Whole-tissue proteome of wild-type mouse dorsal root ganglion explants across oxaliplatin doses

Dorsal root ganglia from adult wild-type mice were cultured as explants for 48 h. The medium contained horse serum and NGF, plus vehicle or 25, 50 or 100 µM oxaliplatin. Oxaliplatin is a platinum chemotherapy drug that forms DNA adducts. It commonly causes a painful sensory neuropathy, which these explants are used to model. The whole explant was analysed, including neurons, satellite glia, Schwann cells and connective tissue.

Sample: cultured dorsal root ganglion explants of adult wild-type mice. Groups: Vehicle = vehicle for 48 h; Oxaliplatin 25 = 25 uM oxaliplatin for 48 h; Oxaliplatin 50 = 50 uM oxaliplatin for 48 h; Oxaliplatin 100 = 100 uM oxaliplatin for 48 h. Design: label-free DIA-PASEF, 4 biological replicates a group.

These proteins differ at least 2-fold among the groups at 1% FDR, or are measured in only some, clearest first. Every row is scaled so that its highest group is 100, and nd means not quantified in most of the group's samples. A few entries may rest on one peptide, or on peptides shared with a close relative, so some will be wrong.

Gfra1 (GDNF family receptor alpha-1): Vehicle = 100, Oxaliplatin 25 = 37, Oxaliplatin 50 = 25, Oxaliplatin 100 = 19; Spp1 (Osteopontin): Vehicle = 100, Oxaliplatin 25 = 28, Oxaliplatin 50 = 19, Oxaliplatin 100 = 16; Vgf (Neurosecretory protein VGF): Vehicle = 100, Oxaliplatin 25 = 69, Oxaliplatin 50 = 44, Oxaliplatin 100 = 22; Gpc1 (Glypican-1): Vehicle = 100, Oxaliplatin 25 = 50, Oxaliplatin 50 = 36, Oxaliplatin 100 = 27; Tnc (Tenascin): Vehicle = 100, Oxaliplatin 25 = 28, Oxaliplatin 50 = 29, Oxaliplatin 100 = 28; Hk2 (Hexokinase-2): Vehicle = 100, Oxaliplatin 25 = 53, Oxaliplatin 50 = 38, Oxaliplatin 100 = 27; P4ha2 (Prolyl 4-hydroxylase subunit alpha-2): Vehicle = 100, Oxaliplatin 25 = 41, Oxaliplatin 50 = 32, Oxaliplatin 100 = 27; Lgals3 (Galectin-3): Vehicle = 100, Oxaliplatin 25 = 36, Oxaliplatin 50 = 24, Oxaliplatin 100 = 19; Nes (Nestin): Vehicle = 100, Oxaliplatin 25 = 44, Oxaliplatin 50 = 35, Oxaliplatin 100 = 27; Plxna4 (Plexin-A4): Vehicle = 100, Oxaliplatin 25 = 54, Oxaliplatin 50 = 36, Oxaliplatin 100 = 32; Plin2 (Perilipin-2): Vehicle = 100, Oxaliplatin 25 = 53, Oxaliplatin 50 = 35, Oxaliplatin 100 = 29; Mybbp1a (Myb-binding protein 1A): Vehicle = 100, Oxaliplatin 25 = 43, Oxaliplatin 50 = 38, Oxaliplatin 100 = 35; Kcnj10 (ATP-sensitive inward rectifier potassium channel 10): Vehicle = 30, Oxaliplatin 25 = 79, Oxaliplatin 50 = 95, Oxaliplatin 100 = 100; Ddx21 (Nucleolar RNA helicase 2): Vehicle = 100, Oxaliplatin 25 = 57, Oxaliplatin 50 = 50, Oxaliplatin 100 = 39; Igfbp7 (Insulin-like growth factor-binding protein 7): Vehicle = 100, Oxaliplatin 25 = 28, Oxaliplatin 50 = 29, Oxaliplatin 100 = 32; Sema7a (Semaphorin-7A): Vehicle = 100, Oxaliplatin 25 = 40, Oxaliplatin 50 = 36, Oxaliplatin 100 = 33; Hmox1 (Heme oxygenase 1): Vehicle = 100, Oxaliplatin 25 = 53, Oxaliplatin 50 = 39, Oxaliplatin 100 = 30.
Map7d1 (MAP7 domain-containing protein 1): Vehicle = 100, Oxaliplatin 25 = 71, Oxaliplatin 50 = 48, Oxaliplatin 100 = 33; Upp1 (Uridine phosphorylase 1): Vehicle = 100, Oxaliplatin 25 = 60, Oxaliplatin 50 = 43, Oxaliplatin 100 = 35; Ybx3 (Y-box-binding protein 3): Vehicle = 100, Oxaliplatin 25 = 42, Oxaliplatin 50 = 41, Oxaliplatin 100 = 33; Akr1b7 (Aldo-keto reductase family 1 member B7): Vehicle = 100, Oxaliplatin 25 = 63, Oxaliplatin 50 = 48, Oxaliplatin 100 = 30; Rps19bp1 (Active regulator of SIRT1): Vehicle = 100, Oxaliplatin 25 = 41, Oxaliplatin 50 = 37, Oxaliplatin 100 = 28; Serpinb1a (Leukocyte elastase inhibitor A): Vehicle = 96, Oxaliplatin 25 = 100, Oxaliplatin 50 = 52, Oxaliplatin 100 = 34; Tubb6 (Tubulin beta-6 chain): Vehicle = 100, Oxaliplatin 25 = 53, Oxaliplatin 50 = 38, Oxaliplatin 100 = 29; Gpr158 (Metabotropic glycine receptor): Vehicle = 100, Oxaliplatin 25 = 55, Oxaliplatin 50 = 37, Oxaliplatin 100 = 36; Flrt3 (Leucine-rich repeat transmembrane protein FLRT3): Vehicle = 100, Oxaliplatin 25 = 93, Oxaliplatin 50 = 63, Oxaliplatin 100 = 38; Pxdn (Peroxidasin homolog): Vehicle = 100, Oxaliplatin 25 = 38, Oxaliplatin 50 = 35, Oxaliplatin 100 = 33; Nrcam (Neuronal cell adhesion molecule): Vehicle = 100, Oxaliplatin 25 = 53, Oxaliplatin 50 = 38, Oxaliplatin 100 = 36; Lrrfip1 (Leucine-rich repeat flightless-interacting protein 1): Vehicle = 100, Oxaliplatin 25 = 41, Oxaliplatin 50 = 35, Oxaliplatin 100 = 34; Ugdh (UDP-glucose 6-dehydrogenase): Vehicle = 100, Oxaliplatin 25 = 49, Oxaliplatin 50 = 41, Oxaliplatin 100 = 35; Rsl1d1 (Ribosomal L1 domain-containing protein 1): Vehicle = 100, Oxaliplatin 25 = 40, Oxaliplatin 50 = 37, Oxaliplatin 100 = 35; Nptx1 (Neuronal pentraxin-1): Vehicle = 100, Oxaliplatin 25 = 66, Oxaliplatin 50 = 44, Oxaliplatin 100 = 43; P4ha1 (Prolyl 4-hydroxylase subunit alpha-1): Vehicle = 100, Oxaliplatin 25 = 45, Oxaliplatin 50 = 41, Oxaliplatin 100 = 38; Fbln2 (Fibulin-2): Vehicle = 100, Oxaliplatin 25 = 35, Oxaliplatin 50 = 37, Oxaliplatin 100 = 37.
Cd63 (CD63 antigen): Vehicle = 100, Oxaliplatin 25 = 62, Oxaliplatin 50 = 44, Oxaliplatin 100 = 35; Hmga1 (High mobility group protein HMG-I/HMG-Y): Vehicle = 100, Oxaliplatin 25 = 45, Oxaliplatin 50 = 42, Oxaliplatin 100 = 37; Adamts4 (A disintegrin and metalloproteinase with thrombospondin motifs 4): Vehicle = 100, Oxaliplatin 25 = 72, Oxaliplatin 50 = 68, Oxaliplatin 100 = 40; Mxra8 (Matrix remodeling-associated protein 8): Vehicle = 100, Oxaliplatin 25 = 38, Oxaliplatin 50 = 37, Oxaliplatin 100 = 38; Dnmt1 (DNA (cytosine-5)-methyltransferase 1): Vehicle = 100, Oxaliplatin 25 = 59, Oxaliplatin 50 = 51, Oxaliplatin 100 = 42; Mthfd2 (Bifunctional methylenetetrahydrofolate dehydrogenase/cyclohydrolase, mitochondrial): Vehicle = 100, Oxaliplatin 25 = 61, Oxaliplatin 50 = 49, Oxaliplatin 100 = 40; Ank2 (Ankyrin-2): Vehicle = 100, Oxaliplatin 25 = 60, Oxaliplatin 50 = 45, Oxaliplatin 100 = 44; Plxna2 (Plexin-A2): Vehicle = 100, Oxaliplatin 25 = 60, Oxaliplatin 50 = 40, Oxaliplatin 100 = 32; Ret (Proto-oncogene tyrosine-protein kinase receptor Ret): Vehicle = 100, Oxaliplatin 25 = 75, Oxaliplatin 50 = 52, Oxaliplatin 100 = 46; Klf13 (Krueppel-like factor 13): Vehicle = 100, Oxaliplatin 25 = 67, Oxaliplatin 50 = 50, Oxaliplatin 100 = 35; Adamts1 (A disintegrin and metalloproteinase with thrombospondin motifs 1): Vehicle = 100, Oxaliplatin 25 = 62, Oxaliplatin 50 = 41, Oxaliplatin 100 = 36; Mmp14 (Matrix metalloproteinase-14): Vehicle = 100, Oxaliplatin 25 = 45, Oxaliplatin 50 = 40, Oxaliplatin 100 = 39; Flnc (Filamin-C): Vehicle = 100, Oxaliplatin 25 = 61, Oxaliplatin 50 = 51, Oxaliplatin 100 = 41; Tenm3 (Teneurin-3): Vehicle = 100, Oxaliplatin 25 = 40, Oxaliplatin 50 = 41, Oxaliplatin 100 = 40; Cd44 (CD44 antigen): Vehicle = 100, Oxaliplatin 25 = 65, Oxaliplatin 50 = 52, Oxaliplatin 100 = 41; Rrs1 (Ribosome biogenesis regulatory protein homolog): Vehicle = 100, Oxaliplatin 25 = 49, Oxaliplatin 50 = 38, Oxaliplatin 100 = 45; Esd (S-formylglutathione hydrolase): Vehicle = 100, Oxaliplatin 25 = 68, Oxaliplatin 50 = 59, Oxaliplatin 100 = 45.
Pecam1 (Platelet endothelial cell adhesion molecule): Vehicle = 100, Oxaliplatin 25 = 50, Oxaliplatin 50 = 49, Oxaliplatin 100 = 45; Sting1 (Stimulator of interferon genes protein): Vehicle = 100, Oxaliplatin 25 = 78, Oxaliplatin 50 = 57, Oxaliplatin 100 = 39; Pcdhga4 (Protocadherin gamma-A4): Vehicle = 100, Oxaliplatin 25 = 50, Oxaliplatin 50 = 38, Oxaliplatin 100 = 38; Nol7 (U3 small nucleolar RNA-associated protein NOL7): Vehicle = 100, Oxaliplatin 25 = 56, Oxaliplatin 50 = 49, Oxaliplatin 100 = 43; Angptl2 (Angiopoietin-related protein 2): Vehicle = 100, Oxaliplatin 25 = 69, Oxaliplatin 50 = 61, Oxaliplatin 100 = 43; Bysl (Bystin): Vehicle = 100, Oxaliplatin 25 = 56, Oxaliplatin 50 = 47, Oxaliplatin 100 = 43; Noc2l (Nucleolar complex protein 2 homolog): Vehicle = 100, Oxaliplatin 25 = 42, Oxaliplatin 50 = 40, Oxaliplatin 100 = 41; Zyx (Zyxin): Vehicle = 100, Oxaliplatin 25 = 70, Oxaliplatin 50 = 58, Oxaliplatin 100 = 46; Nol6 (Nucleolar protein 6): Vehicle = 100, Oxaliplatin 25 = 54, Oxaliplatin 50 = 43, Oxaliplatin 100 = 40; Ebna1bp2 (Probable rRNA-processing protein EBP2): Vehicle = 100, Oxaliplatin 25 = 43, Oxaliplatin 50 = 39, Oxaliplatin 100 = 39; Erc2 (ERC protein 2): Vehicle = 100, Oxaliplatin 25 = 50, Oxaliplatin 50 = 46, Oxaliplatin 100 = 43; Plod1 (Procollagen-lysine,2-oxoglutarate 5-dioxygenase 1): Vehicle = 100, Oxaliplatin 25 = 54, Oxaliplatin 50 = 49, Oxaliplatin 100 = 50; Ddx18 (ATP-dependent RNA helicase DDX18): Vehicle = 100, Oxaliplatin 25 = 56, Oxaliplatin 50 = 50, Oxaliplatin 100 = 45; Peak1 (Inactive tyrosine-protein kinase PEAK1): Vehicle = 100, Oxaliplatin 25 = 58, Oxaliplatin 50 = 51, Oxaliplatin 100 = 48; Loxl4 (Lysyl oxidase homolog 4): Vehicle = 100, Oxaliplatin 25 = 71, Oxaliplatin 50 = 49, Oxaliplatin 100 = 38; Micall2 (MICAL-like protein 2): Vehicle = 100, Oxaliplatin 25 = 65, Oxaliplatin 50 = 58, Oxaliplatin 100 = 47; Myo10 (Unconventional myosin-X): Vehicle = 100, Oxaliplatin 25 = 62, Oxaliplatin 50 = 48, Oxaliplatin 100 = 44.
Ddx27 (Probable ATP-dependent RNA helicase DDX27): Vehicle = 100, Oxaliplatin 25 = 53, Oxaliplatin 50 = 46, Oxaliplatin 100 = 45; Alas1 (5-aminolevulinate synthase, non-specific, mitochondrial): Vehicle = 100, Oxaliplatin 25 = 63, Oxaliplatin 50 = 48, Oxaliplatin 100 = 35; Timp3 (Metalloproteinase inhibitor 3): Vehicle = 100, Oxaliplatin 25 = 59, Oxaliplatin 50 = 57, Oxaliplatin 100 = 48; Axl (Tyrosine-protein kinase receptor UFO): Vehicle = 100, Oxaliplatin 25 = 43, Oxaliplatin 50 = 41, Oxaliplatin 100 = 44; Utp20 (Small subunit processome component 20 homolog): Vehicle = 100, Oxaliplatin 25 = 35, Oxaliplatin 50 = 39, Oxaliplatin 100 = 48; Thbs1 (Thrombospondin-1): Vehicle = 42, Oxaliplatin 25 = 73, Oxaliplatin 50 = 98, Oxaliplatin 100 = 100; Aatf (Protein AATF): Vehicle = 100, Oxaliplatin 25 = 50, Oxaliplatin 50 = 48, Oxaliplatin 100 = 41; Prkar1b (cAMP-dependent protein kinase type I-beta regulatory subunit): Vehicle = 48, Oxaliplatin 25 = 55, Oxaliplatin 50 = 78, Oxaliplatin 100 = 100; Ppp2r1b (Serine/threonine-protein phosphatase 2A 65 kDa regulatory subunit A beta isoform): Vehicle = 100, Oxaliplatin 25 = 56, Oxaliplatin 50 = 58, Oxaliplatin 100 = 45; Irf2bp2 (Interferon regulatory factor 2-binding protein 2): Vehicle = 100, Oxaliplatin 25 = 66, Oxaliplatin 50 = 59, Oxaliplatin 100 = 43; Zeb1 (Zinc finger E-box-binding homeobox 1): Vehicle = 100, Oxaliplatin 25 = 55, Oxaliplatin 50 = 49, Oxaliplatin 100 = 44; Slc17a6 (Vesicular glutamate transporter 2): Vehicle = 100, Oxaliplatin 25 = 79, Oxaliplatin 50 = 64, Oxaliplatin 100 = 49; Habp2 (Factor VII-activating protease): Vehicle = 42, Oxaliplatin 25 = 65, Oxaliplatin 50 = 80, Oxaliplatin 100 = 100; Nop2 (28S rRNA (cytosine-C(5))-methyltransferase): Vehicle = 100, Oxaliplatin 25 = 65, Oxaliplatin 50 = 57, Oxaliplatin 100 = 49; Irs2 (Insulin receptor substrate 2): Vehicle = 100, Oxaliplatin 25 = 84, Oxaliplatin 50 = 79, Oxaliplatin 100 = 48; Rpl7l1 (Large ribosomal subunit protein uL30-like 1): Vehicle = 100, Oxaliplatin 25 = 58, Oxaliplatin 50 = 45, Oxaliplatin 100 = 48; Imp3 (U3 small nucleolar ribonucleoprotein protein IMP3): Vehicle = 100, Oxaliplatin 25 = 49, Oxaliplatin 50 = 47, Oxaliplatin 100 = 41.
Ezr (Ezrin): Vehicle = 100, Oxaliplatin 25 = 62, Oxaliplatin 50 = 60, Oxaliplatin 100 = 50; Ddx56 (Probable ATP-dependent RNA helicase DDX56): Vehicle = 100, Oxaliplatin 25 = 54, Oxaliplatin 50 = 46, Oxaliplatin 100 = 60; Ces1 (Liver carboxylesterase 1): Vehicle = 36, Oxaliplatin 25 = 61, Oxaliplatin 50 = 74, Oxaliplatin 100 = 100; Trp53i11 (Tumor protein p53-inducible protein 11): Vehicle = 100, Oxaliplatin 25 = 47, Oxaliplatin 50 = 49, Oxaliplatin 100 = 44; Gatad2a (Transcriptional repressor p66 alpha): Vehicle = 100, Oxaliplatin 25 = 66, Oxaliplatin 50 = 60, Oxaliplatin 100 = 47; Zeb2 (Zinc finger E-box-binding homeobox 2): Vehicle = 100, Oxaliplatin 25 = 48, Oxaliplatin 50 = 60, Oxaliplatin 100 = 63; Esf1 (ESF1 homolog): Vehicle = 100, Oxaliplatin 25 = 65, Oxaliplatin 50 = 67, Oxaliplatin 100 = 45; Rrm1 (Ribonucleoside-diphosphate reductase large subunit): Vehicle = 100, Oxaliplatin 25 = 61, Oxaliplatin 50 = 60, Oxaliplatin 100 = 48; Tes (Testin): Vehicle = 100, Oxaliplatin 25 = 73, Oxaliplatin 50 = 55, Oxaliplatin 100 = 44; Cdk17 (Cyclin-dependent kinase 17): Vehicle = 100, Oxaliplatin 25 = 63, Oxaliplatin 50 = 56, Oxaliplatin 100 = 47; Pum3 (Pumilio homolog 3): Vehicle = 100, Oxaliplatin 25 = 51, Oxaliplatin 50 = 49, Oxaliplatin 100 = 48; Uap1 (UDP-N-acetylhexosamine pyrophosphorylase): Vehicle = 100, Oxaliplatin 25 = 74, Oxaliplatin 50 = 59, Oxaliplatin 100 = 49; Zfand5 (AN1-type zinc finger protein 5): Vehicle = 100, Oxaliplatin 25 = 80, Oxaliplatin 50 = 59, Oxaliplatin 100 = 45; Pdcd11 (Protein RRP5 homolog): Vehicle = 100, Oxaliplatin 25 = 46, Oxaliplatin 50 = 52, Oxaliplatin 100 = 44; Cthrc1 (Collagen triple helix repeat-containing protein 1): Vehicle = 100, Oxaliplatin 25 = 41, Oxaliplatin 50 = 42, Oxaliplatin 100 = 44; Ascc3 (Activating signal cointegrator 1 complex subunit 3): Vehicle = 100, Oxaliplatin 25 = 59, Oxaliplatin 50 = 48, Oxaliplatin 100 = 54; Ahr: Vehicle = 100, Oxaliplatin 25 = 50, Oxaliplatin 50 = 44, Oxaliplatin 100 = 43.
Crtap (Cartilage-associated protein): Vehicle = 100, Oxaliplatin 25 = 49, Oxaliplatin 50 = 57, Oxaliplatin 100 = 56; Serpine2 (Glia-derived nexin): Vehicle = 100, Oxaliplatin 25 = 70, Oxaliplatin 50 = 53, Oxaliplatin 100 = 47; Adcyap1 (Pituitary adenylate cyclase-activating polypeptide): Vehicle = 100, Oxaliplatin 25 = 91, Oxaliplatin 50 = 62, Oxaliplatin 100 = 45; Ireb2 (Iron-responsive element-binding protein 2): Vehicle = 100, Oxaliplatin 25 = 67, Oxaliplatin 50 = 41, Oxaliplatin 100 = 38; Pdlim1 (PDZ and LIM domain protein 1): Vehicle = 100, Oxaliplatin 25 = 68, Oxaliplatin 50 = 61, Oxaliplatin 100 = 44; Fyttd1 (UAP56-interacting factor): Vehicle = 100, Oxaliplatin 25 = 68, Oxaliplatin 50 = 49, Oxaliplatin 100 = 45; Tm4sf1 (Transmembrane 4 L6 family member 1): Vehicle = 100, Oxaliplatin 25 = 58, Oxaliplatin 50 = 41, Oxaliplatin 100 = 40; Heph (Hephaestin): Vehicle = 50, Oxaliplatin 25 = 84, Oxaliplatin 50 = 83, Oxaliplatin 100 = 100; Fhl3 (Four and a half LIM domains protein 3): Vehicle = 100, Oxaliplatin 25 = 63, Oxaliplatin 50 = 49, Oxaliplatin 100 = 46; Cpn1 (Carboxypeptidase N catalytic chain): Vehicle = 49, Oxaliplatin 25 = 80, Oxaliplatin 50 = 82, Oxaliplatin 100 = 100; Syt12 (Synaptotagmin-12): Vehicle = 100, Oxaliplatin 25 = 86, Oxaliplatin 50 = 67, Oxaliplatin 100 = 49; Cpb2 (Carboxypeptidase B2): Vehicle = 41, Oxaliplatin 25 = 81, Oxaliplatin 50 = 100, Oxaliplatin 100 = 94; Rem2 (GTP-binding protein REM 2): Vehicle = 49, Oxaliplatin 25 = 73, Oxaliplatin 50 = 100, Oxaliplatin 100 = 99; Fads3 (Fatty acid desaturase 3): Vehicle = 100, Oxaliplatin 25 = 68, Oxaliplatin 50 = 53, Oxaliplatin 100 = 47; Gal (Galanin peptides): Vehicle = 100, Oxaliplatin 25 = 92, Oxaliplatin 50 = 58, Oxaliplatin 100 = 41; Slc6a11 (Sodium- and chloride-dependent GABA transporter 3): Vehicle = 50, Oxaliplatin 25 = 91, Oxaliplatin 50 = 95, Oxaliplatin 100 = 100; Crabp2 (Cellular retinoic acid-binding protein 2): Vehicle = 100, Oxaliplatin 25 = 51, Oxaliplatin 50 = 55, Oxaliplatin 100 = 45.
Mt2 (Metallothionein-2): Vehicle = 100, Oxaliplatin 25 = 62, Oxaliplatin 50 = 52, Oxaliplatin 100 = 43; Plaur (Urokinase plasminogen activator surface receptor): Vehicle = 100, Oxaliplatin 25 = 87, Oxaliplatin 50 = 68, Oxaliplatin 100 = 43; Camk1 (Calcium/calmodulin-dependent protein kinase type 1): Vehicle = 100, Oxaliplatin 25 = 62, Oxaliplatin 50 = 59, Oxaliplatin 100 = 48; Rnf181 (E3 ubiquitin-protein ligase RNF181): Vehicle = 100, Oxaliplatin 25 = 68, Oxaliplatin 50 = 61, Oxaliplatin 100 = 44; Sdc4 (Syndecan-4): Vehicle = 100, Oxaliplatin 25 = 56, Oxaliplatin 50 = 44, Oxaliplatin 100 = 44; Col4a1 (Collagen alpha-1(IV) chain): Vehicle = 100, Oxaliplatin 25 = 56, Oxaliplatin 50 = 55, Oxaliplatin 100 = 42; Plcxd3 (PI-PLC X domain-containing protein 3): Vehicle = 45, Oxaliplatin 25 = 75, Oxaliplatin 50 = 83, Oxaliplatin 100 = 100; Col4a2 (Collagen alpha-2(IV) chain): Vehicle = 100, Oxaliplatin 25 = 59, Oxaliplatin 50 = 61, Oxaliplatin 100 = 47; Rhoc (Rho-related GTP-binding protein RhoC): Vehicle = 100, Oxaliplatin 25 = 66, Oxaliplatin 50 = 59, Oxaliplatin 100 = 50.

Several proteins tied to neurotrophic signalling and neuronal growth decline steadily with dose: the GDNF co-receptors Gfra1 and Ret, the neurosecretory protein Vgf, and Nrcam. A few proteins rise instead, notably the glial potassium channel Kcnj10 (Kir4.1). The explants are a mixed tissue, so changes may arise in non-neuronal cells as well as neurons.